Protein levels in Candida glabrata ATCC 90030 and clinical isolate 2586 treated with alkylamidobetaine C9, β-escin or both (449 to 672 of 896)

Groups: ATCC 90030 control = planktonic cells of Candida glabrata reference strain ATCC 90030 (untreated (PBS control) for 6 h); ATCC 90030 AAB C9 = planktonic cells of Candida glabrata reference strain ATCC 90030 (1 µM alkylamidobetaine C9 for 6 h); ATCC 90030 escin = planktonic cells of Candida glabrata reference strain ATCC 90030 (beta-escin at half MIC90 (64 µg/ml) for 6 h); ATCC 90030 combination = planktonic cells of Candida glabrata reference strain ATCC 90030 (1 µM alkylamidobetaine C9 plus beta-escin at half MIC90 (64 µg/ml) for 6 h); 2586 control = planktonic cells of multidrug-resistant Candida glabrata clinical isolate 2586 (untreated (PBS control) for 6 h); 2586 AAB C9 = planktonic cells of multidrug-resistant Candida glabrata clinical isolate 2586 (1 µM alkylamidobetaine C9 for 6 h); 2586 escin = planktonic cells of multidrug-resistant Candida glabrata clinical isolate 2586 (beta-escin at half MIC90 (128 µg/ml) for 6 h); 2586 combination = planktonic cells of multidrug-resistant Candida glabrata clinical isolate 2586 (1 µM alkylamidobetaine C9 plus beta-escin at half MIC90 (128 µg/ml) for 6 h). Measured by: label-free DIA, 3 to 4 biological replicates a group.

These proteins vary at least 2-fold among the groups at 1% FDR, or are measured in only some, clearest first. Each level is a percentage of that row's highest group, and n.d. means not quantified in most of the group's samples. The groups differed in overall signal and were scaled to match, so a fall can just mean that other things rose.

Gene name,Protein name,ATCC 90030 control,ATCC 90030 AAB C9,ATCC 90030 escin,ATCC 90030 combination,2586 control,2586 AAB C9,2586 escin,2586 combination
HRI1,Protein HRI1,72,84,100,90,44,49,32,40
CAGL0K06281g,Guanylate kinase,81,79,100,89,47,53,45,41
NOG1,Nucleolar GTP-binding protein 1,55,50,51,53,87,83,100,86
PEX2,RING-type E3 ubiquitin transferase (cysteine targeting),67,44,33,66,100,85,93,90
CAGL0F09163g,Mitochondrial membrane protein FMP10,100,56,90,73,38,32,56,47
CAGL0F07249g,TBP-associated factor 6,40,37,37,35,100,80,72,87
CAGL0G03729g,Nuclear division defective protein 1,71,82,43,100,52,34,49,44
CAGL0L07282g,Binder of USO1 and GRH1 protein 1,74,75,100,92,33,41,38,34
CAGL0K08954g,EF-hand domain-containing protein,89,86,100,85,43,57,42,40
POX1,Acyl-coenzyme A oxidase,54,47,40,56,100,97,92,100
CAGL0C00429g,V-SNARE coiled-coil homology domain-containing protein,97,74,100,76,44,48,39,35
COQ7,"5-demethoxyubiquinone hydroxylase, mitochondrial",79,84,100,91,45,47,38,40
mge1,"GrpE protein homolog, mitochondrial",88,96,100,90,64,65,40,54
CAGL0D05742g,Dolichyl-diphosphooligosaccharide--protein glycosyltransferase subunit 1,95,95,100,91,64,61,49,54
CAGL0K01067g,Mitochondrial import receptor subunit TOM20,86,97,100,94,65,59,43,50
CAGL0K10890g,NADH:flavin oxidoreductase/NADH oxidase N-terminal domain-containing protein,56,81,100,88,n.d.,39,33,42
CAGL0M04565g,"glucan endo-1,3-beta-D-glucosidase",55,52,40,52,90,100,83,93
WAR1,Zn(2)-C6 fungal-type domain-containing protein,43,31,38,58,100,72,88,74
HUB1,Ubiquitin-like modifier HUB1,76,77,100,71,33,48,36,32
CTA1,Catalase,39,56,39,50,77,100,58,96
CAGL0K07744g,Nudix hydrolase domain-containing protein,90,87,100,78,43,58,43,45
CAGL0H03047g,Spc7 kinetochore protein domain-containing protein,94,94,100,96,62,59,48,51
CAGL0J02420g,DNA-directed RNA polymerase II subunit RPB3,91,89,100,95,57,61,46,47
CAGL0L12870g,Translationally-controlled tumor protein homolog,87,86,100,98,56,57,44,48
IPL1,Aurora kinase,73,99,80,100,57,26,80,n.d.
CAGL0K12254g,Vacuolar import and degradation protein 24,42,42,22,62,100,88,70,78
CAGL0E03223g,Exoribonuclease phosphorolytic domain-containing protein,40,47,33,43,76,100,70,75
CAGL0I04972g,Ino eighty subunit 5,78,78,100,79,29,45,33,29
CHZ1,Histone H2A.Z-specific chaperone CHZ1,71,71,86,100,35,31,34,37
CAGL0M04213g,Glutamine amidotransferase domain-containing protein,38,33,30,52,53,43,100,81
CAGL0I07777g,Thioredoxin domain-containing protein,77,86,95,100,48,57,39,41
CAGL0L04350g,Small nuclear ribonucleoprotein E,83,97,100,71,43,56,49,36
LSM5,LSM complex subunit LSM5,43,61,100,31,27,46,22,21
CAGL0M12210g,BolA-like protein,74,80,100,92,45,47,38,38
INO1,Inositol-3-phosphate synthase,75,100,86,73,36,39,36,36
CAGL0G04829g,Protein PSP2,54,56,46,59,92,93,92,100
CAGL0F02519g,Zn(2)-C6 fungal-type domain-containing protein,46,37,33,39,79,66,100,97
CAGL0A01474g,Family 17 glucosidase SCW11,75,76,92,100,35,34,33,35
CAGL0J06160g,Bud neck protein 5,74,78,100,81,32,41,40,34
CAGL0I03300g,pyridoxal kinase,82,96,89,100,50,58,32,40
RIB7,"2,5-diamino-6-ribosylamino-4(3H)-pyrimidinone 5'-phosphate reductase",44,48,43,44,77,100,90,95
CAGL0A02772g,Pre-mRNA-processing factor 17,47,51,41,53,100,76,80,89
PMI1,Mannose-6-phosphate isomerase,83,89,100,87,49,59,39,39
CAGL0D06182g,RRM domain-containing protein,71,75,98,100,42,50,37,37
CAGL0I04554g,Glutaredoxin domain-containing protein,79,71,100,71,56,47,53,43
CAGL0I07837g,MHF histone-fold complex subunit 1,100,90,93,69,n.d.,n.d.,29,30
SSR1,CFEM domain-containing protein,76,59,100,32,59,53,73,50
CAGL0J07480g,Protein BNI4,87,86,98,100,52,41,47,43
SNU13,13 kDa ribonucleoprotein-associated protein,68,88,100,60,61,65,33,33
CAP2,F-actin-capping protein subunit beta,84,93,97,100,55,54,45,57
SLD5,DNA replication complex GINS protein SLD5,84,100,99,95,56,46,52,51
CAGL0L06248g,Uncharacterized protein,76,100,90,57,31,70,27,23
LYS9,Saccharopine dehydrogenase,53,56,64,45,88,100,99,99
CAGL0K12760g,VASt domain-containing protein,100,81,84,79,56,36,49,41
CAGL0I08503g,phosphoadenylyl-sulfate reductase (thioredoxin),82,88,100,66,32,47,74,40
ART10,Arrestin-related trafficking adapter 10,55,60,43,67,86,80,84,100
CAGL0F03971g,Uncharacterized protein,82,78,100,77,46,45,52,39
CAGL0M03685g,MIOREX complex component 6,73,62,55,100,68,25,64,75
LCL2,Long chronological lifespan protein 2,72,72,100,75,31,40,35,27
RIB5,Riboflavin synthase,89,86,100,75,50,51,42,43
RPS12,40S ribosomal protein S12,87,89,100,79,41,59,45,49
CAGL0J06490g,CUE domain-containing protein,84,61,100,71,51,43,55,46
CAGL0J07106g,Transcription initiation factor IIA large subunit,94,90,100,84,42,54,43,41
GDH2,NAD-specific glutamate dehydrogenase,50,52,41,58,74,83,76,100
CAGL0M00374g,Sulfite reductase,45,58,61,45,73,61,100,68
CAGL0E03113g,Ras-related protein RSR1,73,65,100,59,44,52,51,36
CAGL0G09020g,cAMP-dependent protein kinase,55,49,40,49,89,85,84,100
CAGL0F00913g,non-specific serine/threonine protein kinase,38,35,39,n.d.,100,26,53,21
CAGL0F04719g,Glycogen [starch] synthase,51,52,47,55,85,90,81,100
CAGL0F06435g,tRNA-splicing endonuclease subunit Sen15 domain-containing protein,87,81,100,98,49,54,52,51
CAGL0L08888g,SSD domain-containing protein,100,86,94,83,46,44,46,39
MSC3,Meiotic sister-chromatid recombination protein 3,45,49,46,54,87,98,95,100
CAGL0K10010g,Ribosomal RNA-processing protein 8,54,49,55,48,85,84,100,83
FPR1,FK506-binding protein 1,69,65,100,68,33,47,32,31
CAGL0E04158g,Broad-range acid phosphatase DET1,27,n.d.,n.d.,34,n.d.,49,100,69
CAGL0A01023g,Nicotinamide-nucleotide adenylyltransferase,49,59,38,68,93,91,86,100
CAGL0G01320g,protein-tyrosine-phosphatase,50,52,44,53,100,90,99,95
CAGL0G03113g,Exosome complex component RRP46,84,85,100,87,47,60,52,53
CAGL0C03531g,Multifunctional methyltransferase subunit trm112,74,72,100,64,35,51,35,35
CAGL0I06666g,Protein PEA2,84,100,74,92,47,45,51,44
CAGL0H09328g,Complex III subunit 9,100,64,73,72,26,32,65,25
SRB2,Mediator of RNA polymerase II transcription subunit 20,76,100,92,93,29,56,30,41
CAGL0M00264g,Ubiquitin-conjugating enzyme E2C-binding protein,49,46,34,58,91,80,100,91
DIP5,Amino acid permease/ SLC12A domain-containing protein,100,35,68,97,28,21,86,24
CAGL0B04059g,Peroxisomal acyl-coenzyme A thioester hydrolase 1,57,62,42,76,81,96,82,100
CAGL0K05687g,NADH:flavin oxidoreductase/NADH oxidase N-terminal domain-containing protein,47,71,49,48,82,100,92,99
CAGL0F04807g,Mitochondrial outer membrane protein OM45,52,59,66,47,100,98,85,87
CAGL0G02717g,"glucan 1,4-alpha-glucosidase",56,48,56,50,84,100,97,86
SLC1,1-acyl-sn-glycerol-3-phosphate acyltransferase,100,63,99,68,58,38,49,32
CAGL0K04983g,UBZ4-type domain-containing protein,85,87,100,77,50,51,48,49
RHO1,GTP-binding protein RHO1,83,78,100,69,48,52,54,47
CST6,BZIP domain-containing protein,46,55,47,55,94,91,97,100
ATP1,ATP synthase subunit alpha,38,57,39,44,56,100,73,92
CAGL0J06006g,Prefoldin subunit 4,75,72,100,72,40,46,42,42
NTF2,Nuclear transport factor 2,58,65,100,44,36,51,35,31
COX6,"Cytochrome c oxidase subunit 6, mitochondrial",69,79,100,47,32,37,35,33
CAGL0J07568g,"Cysteine proteinase 1, mitochondrial",44,50,41,54,67,100,71,95
CAGL0M07678g,Bud22 domain-containing protein,57,62,48,68,100,94,99,100
URM1,Ubiquitin-related modifier 1,52,67,100,22,29,45,27,27
CAGL0J04620g,Pru domain-containing protein,77,71,100,91,37,47,41,41
YKT6,Synaptobrevin homolog YKT6,91,77,100,78,58,58,54,45
DYN2,"Dynein light chain 1, cytoplasmic",66,69,100,48,48,66,34,30
RSA3,Ribosome assembly protein 3,76,74,100,93,33,51,37,32
CAGL0J02992g,SAP domain-containing protein,80,100,96,100,56,63,45,52
CAGL0J07128g,Dienelactone hydrolase domain-containing protein,81,81,100,76,54,58,36,44
CAGL0C01397g,6-phosphofructo-2-kinase domain-containing protein,56,45,57,53,100,84,88,90
CAGL0B04499g,Dolichyl-diphosphooligosaccharide--protein glycosyltransferase subunit OST2,100,85,86,93,46,43,38,28
CAGL0I10835g,ADP-ribosylation factor-like protein 1,81,82,100,74,50,54,49,43
MCA1,Metacaspase-1,71,92,100,69,68,82,41,54
MAF1,Repressor of RNA polymerase III transcription MAF1,82,85,83,100,67,65,48,53
CAGL0G02849g,ULP1-interacting protein 4,72,62,100,63,46,37,46,36
TKL1,Transketolase,48,58,51,53,67,100,75,100
CAGL0B01144g,Vacuolar protein sorting-associated protein VTA1,57,63,54,100,55,43,41,49
CAGL0D01716g,DNA sliding clamp PCNA,84,88,100,68,35,59,38,41
CAGL0K00759g,Zinc finger ZPR1-type domain-containing protein,78,83,100,89,49,55,47,48
CAGL0M05291g,Uncharacterized protein,79,77,100,87,38,49,40,38
COF1,Cofilin,86,80,100,90,49,57,42,47
CAGL0I00506g,Glutathione hydrolase,48,57,51,51,100,89,95,94
HAP5,Core Histone H2A/H2B/H3 domain-containing protein,86,91,100,81,38,55,46,49
CAGL0G08690g,NADPH-dependent 1-acyldihydroxyacetone phosphate reductase,54,53,48,49,79,100,82,100
BIG1,Protein BIG1,90,96,100,87,49,53,59,47
CAGL0D00198g,"(R,R)-butanediol dehydrogenase",46,58,58,37,55,100,66,96
CAGL0H09702g,CAP-Gly domain-containing protein,52,39,35,51,37,79,100,83
MED7,Mediator of RNA polymerase II transcription subunit 7,85,99,100,84,29,70,39,54
CAGL0F06501g,"Arginine biosynthesis bifunctional protein ArgJ, mitochondrial",79,82,100,71,46,57,43,43
DBP8,ATP-dependent RNA helicase DBP8,51,58,44,67,89,89,90,100
CAGL0H03399g,Choline transport protein,98,44,100,87,25,27,34,34
CAGL0H08541g,HMG box domain-containing protein,83,98,96,100,46,63,35,42
CAGL0E02453g,DNA-directed RNA polymerase RBP11-like dimerisation domain-containing protein,77,87,100,73,58,54,37,41
CAGL0L00517g,RNA polymerase II assembly factor RTP1,51,30,32,45,100,63,75,78
ETT1,Enhancer of translation termination 1,87,98,80,100,43,49,45,55
DUT1,Deoxyuridine 5'-triphosphate nucleotidohydrolase,81,84,100,82,37,50,41,47
CAGL0F06259g,MADS-box domain-containing protein,68,97,100,75,48,54,44,37
CAGL0L09647g,Uncharacterized protein,84,100,99,89,45,54,46,52
RPL2,Large ribosomal subunit protein uL2,45,54,37,50,78,80,91,100
CAGL0M06523g,60S ribosomal protein L21-A,50,66,45,53,80,84,85,100
CAGL0J01023g,CMP/dCMP-type deaminase domain-containing protein,43,54,45,44,100,99,90,80
CAGL0D04840g,Uncharacterized protein,49,44,37,63,95,70,73,100
CAGL0F02101g,Proteasome activator BLM10,55,45,44,48,100,84,81,89
CAGL0C01507g,Serine/threonine-protein phosphatase,47,46,47,50,100,85,90,92
CAGL0J05852g,Oxidoreductase,82,100,95,85,47,61,50,55
CAGL0K08536g,Vacuolar aminopeptidase 1,50,57,50,47,64,100,71,88
CAGL0M01276g,ATP-dependent helicase IRC3,49,41,33,50,100,83,91,90
CAGL0M07546g,TrmE-type G domain-containing protein,94,99,100,86,61,47,55,60
MDM10,Mitochondrial distribution and morphology protein 10,96,75,100,68,51,50,48,44
CAGL0D06710g,Uncharacterized protein,49,39,34,44,86,100,67,77
PUP2,Proteasome alpha-type subunits domain-containing protein,79,81,100,93,48,48,44,51
CAGL0J04070g,"DNA-directed RNA polymerases I, II, and III subunit RPABC3",81,82,100,61,32,56,40,46
ATG1,Serine/threonine-protein kinase ATG1,100,82,88,94,63,48,54,60
CAGL0L12078g,Pyruvate dehydrogenase E1 component subunit alpha,51,59,46,60,78,87,81,100
YPS3,Peptidase A1 domain-containing protein,45,62,49,50,73,84,85,100
MSN2,C2H2-type domain-containing protein,57,67,70,33,88,86,83,100
CAGL0B00638g,Cytidyltransferase-like domain-containing protein,60,73,39,100,60,45,39,57
CAGL0L09801g,Protein farnesyltransferase/geranylgeranyltransferase type-1 subunit alpha,50,49,36,51,78,87,71,100
CAGL0L02695g,GRIP domain-containing protein,82,81,100,83,36,50,43,38
CAGL0I01342g,low-specificity L-threonine aldolase,46,46,44,47,100,71,97,69
KGD1,"2-oxoglutarate dehydrogenase, mitochondrial",48,52,42,51,78,92,79,100
CCS1,Superoxide dismutase 1 copper chaperone,72,80,100,82,38,50,37,39
CAGL0G01430g,Leucine aminopeptidase 2,49,58,43,57,80,85,78,100
CAGL0F04851g,Nuclear control of ATPase protein 2,52,33,33,44,100,68,80,80
CAGL0A03971g,Prefoldin subunit 6,79,93,100,66,31,47,39,27
CAGL0C02805g,GPN-loop GTPase 2,82,81,100,60,40,39,41,38
CAGL0J09922g,Uncharacterized protein,80,76,100,96,36,40,38,33
CAGL0H04477g,Phospholipid-transporting ATPase,100,66,100,73,60,43,57,40
CAGL0I03256g,DNA polymerase delta subunit 3,82,85,89,100,48,56,48,53
CAGL0M06039g,Uncharacterized protein,45,58,47,55,72,74,92,100
TEC1,TEA domain-containing protein,45,53,46,71,87,88,81,100
CAGL0I00418g,Acyl-CoA desaturase,42,30,39,44,100,68,96,65
CAGL0M00682g,Phosphotransferase,44,35,36,43,100,72,75,66
HOM3,Aspartokinase,85,88,100,82,48,59,49,54
CAGL0M06721g,DNA/pantothenate metabolism flavoprotein C-terminal domain-containing protein,54,66,49,59,72,88,79,100
TRX3,Thioredoxin domain-containing protein,90,98,100,93,54,67,36,39
CAGL0H07799g,DOC domain-containing protein,53,58,26,69,64,94,65,100
SSH4,Protein SSH4,93,81,100,76,54,47,53,41
CAGL0K11132g,Uncharacterized protein,56,55,42,73,96,71,100,100
CAGL0L07942g,Sm domain-containing protein,75,88,100,60,32,61,45,47
PYK2,Pyruvate kinase 2,56,69,71,48,69,100,85,97
CAGL0M02915g,Autophagy-related protein 36,49,47,57,46,100,91,81,72
CAGL0H08371g,Uroporphyrinogen decarboxylase,54,56,55,45,73,100,83,85
CAGL0K04433g,EF-hand domain-containing protein,45,35,39,48,100,50,92,79
CAGL0H06809g,Vacuolar protein sorting-associated protein 51,73,74,100,82,33,45,36,35
CAGL0E01441g,RING-type domain-containing protein,72,77,100,81,36,50,42,35
GTF1,"Glutamyl-tRNA(Gln) amidotransferase subunit F, mitochondrial",77,83,100,83,40,52,38,37
CAGL0A03190g,Uncharacterized protein,70,62,100,37,33,50,38,34
CAGL0E01705g,Malate dehydrogenase,72,100,95,74,36,74,45,56
CAGL0B03597g,Phosphoacetylglucosamine mutase,62,56,45,71,100,89,75,90
CAGL0L03069g,TRIP4/RQT4 C2HC5-type zinc finger domain-containing protein,82,90,100,89,47,55,50,51
BLS1,Biogenesis of lysosome-related organelles complex 1 subunit BLS1,75,75,100,55,28,48,37,30
CAGL0G05940g,60S ribosomal protein L44,46,65,39,54,100,74,98,96
AIM11,Altered inheritance of mitochondria protein 11,79,79,51,100,52,54,36,42
SET4,SET domain-containing protein,86,82,100,89,63,49,55,49
CAGL0M06809g,tRNA wybutosine-synthesizing protein 2,44,47,33,53,93,100,81,96
PAM16,Mitochondrial import inner membrane translocase subunit TIM16,88,80,100,72,48,50,43,45
KRE28,Outer kinetochore KNL1 complex subunit KRE28,94,100,93,90,35,51,41,54
YPD1,Phosphorelay intermediate protein YPD1,78,84,100,80,49,56,49,47
CAGL0M12012g,Holocytochrome c-type synthase,78,100,100,81,47,52,49,48
CAGL0L05918g,DNA endonuclease activator Ctp1 C-terminal domain-containing protein,92,100,61,94,n.d.,30,51,36
RGI2,Respiratory growth induced protein 2,47,65,51,35,51,100,72,84
CAGL0L06534g,KNR4/SMI1 homolog,83,92,73,100,58,52,49,53
CAGL0K01177g,Prefoldin subunit 3,85,84,100,82,56,63,46,47
HAM1,Inosine triphosphate pyrophosphatase,79,93,100,86,54,56,48,50
CAGL0J11000g,Smr domain-containing protein,88,88,100,60,49,50,57,53
CAGL0L06446g,BTB domain-containing protein,52,57,42,66,85,76,76,100
CAGL0E00935g,Transcription initiation factor TFIID subunit 10,79,79,100,78,39,57,44,41
CAGL0E04532g,Protein arginine N-methyltransferase SFM1,85,88,100,87,52,62,43,43
CAGL0G08470g,DNA topoisomerase,100,68,94,92,57,31,80,79
CAGL0I07249g,Rho-GAP domain-containing protein,62,45,45,52,69,89,54,100
CAGL0J07458g,Uncharacterized protein,76,73,100,80,38,51,43,42
CAGL0F03861g,Mevalonate kinase,78,100,88,93,35,54,42,47
CAGL0D00418g,Uncharacterized protein,82,65,100,69,45,43,48,38
CAGL0K02365g,Mitochondrial aspartate-glutamate transporter AGC1,100,63,79,95,47,44,52,47
TRK1,Potassium transport protein,99,61,100,80,82,54,62,29
CAGL0C03894g,"Alpha-1,3-mannosyltransferase MNT3",100,82,85,94,52,44,59,45
CAGL0J03938g,Uncharacterized protein,91,94,95,100,52,60,46,44
CAGL0K02013g,UBR-type domain-containing protein,85,85,100,77,54,58,59,44
GAS2,"1,3-beta-glucanosyltransferase",88,71,100,76,47,48,50,40
CAGL0J07898g,CCHC-type domain-containing protein,79,80,100,76,37,41,48,44
CAGL0K12826g,Uncharacterized protein,53,59,54,48,80,100,78,83
CAGL0D02134g,Mitochondrial inner membrane i-AAA protease supercomplex subunit MGR3,53,45,41,42,77,59,100,86
CAGL0K02145g,C2H2-type domain-containing protein,71,82,93,95,100,35,81,44
CAGL0K08514g,non-specific serine/threonine protein kinase,89,100,89,92,52,43,52,42
CAGL0I03674g,PCI domain-containing protein,54,62,39,69,82,75,78,100
CAGL0J03894g,Dihydrofolate reductase,81,92,100,77,62,57,50,52
CAGL0M03993g,Replication factor A protein 2,85,86,100,89,69,58,47,56